**Time course of mouse fetal liver lipids after maternal intratracheal LPS or vehicle (negative-mode lipidomics)**

Pregnant C57BL/6JRj mice received intratracheal lipopolysaccharide (LPS) or water on gestation day 17. LPS is a bacterial cell-wall component that provokes acute lung inflammation. The liver of one female fetus per litter was taken at 2, 5, 12 and 24 h, and lipids were measured by reversed-phase ion-mobility LC-MS in negative mode.

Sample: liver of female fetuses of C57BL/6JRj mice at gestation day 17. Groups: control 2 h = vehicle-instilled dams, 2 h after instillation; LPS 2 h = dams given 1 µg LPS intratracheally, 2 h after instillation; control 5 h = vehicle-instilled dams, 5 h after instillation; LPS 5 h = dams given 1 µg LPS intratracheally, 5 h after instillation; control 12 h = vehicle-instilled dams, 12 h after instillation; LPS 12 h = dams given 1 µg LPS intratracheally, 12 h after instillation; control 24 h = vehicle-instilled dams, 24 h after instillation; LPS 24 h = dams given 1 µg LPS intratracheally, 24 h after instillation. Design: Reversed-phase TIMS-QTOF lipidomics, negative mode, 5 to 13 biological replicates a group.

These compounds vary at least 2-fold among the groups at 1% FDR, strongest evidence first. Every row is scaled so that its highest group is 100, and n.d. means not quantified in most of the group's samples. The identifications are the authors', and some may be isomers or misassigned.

Molecule	control 2 h	LPS 2 h	control 5 h	LPS 5 h	control 12 h	LPS 12 h	control 24 h	LPS 24 h
PE 18:3_22:6	52	53	61	100	51	86	41	52
Hex2Cer 42:1;O2	83	84	91	100	61	95	48	57
Cer 20:0;O2/24:2	61	37	43	53	54	73	53	100
Cer 18:0;O2/24:0	72	44	53	47	64	59	60	100
Cer 18:0;O2/26:0	56	37	48	41	63	48	100	98
Cer 18:0;O2/24:1	65	44	49	58	56	60	64	100
PG 20:5_22:6	53	44	68	63	49	100	67	73
Cer 42:1;O3	49	46	50	47	42	47	59	100

PE 18:3_22:6 is highest in fetuses of LPS-treated dams at 5 h, and a 22:6-containing FAHFA and PG 20:5_22:6 peak in the LPS group at 12 h. Several very-long-chain ceramides are highest at 24 h, and Cer 18:0;O2/26:0 is similarly high in both treatment groups at that time, so this may partly reflect time rather than treatment.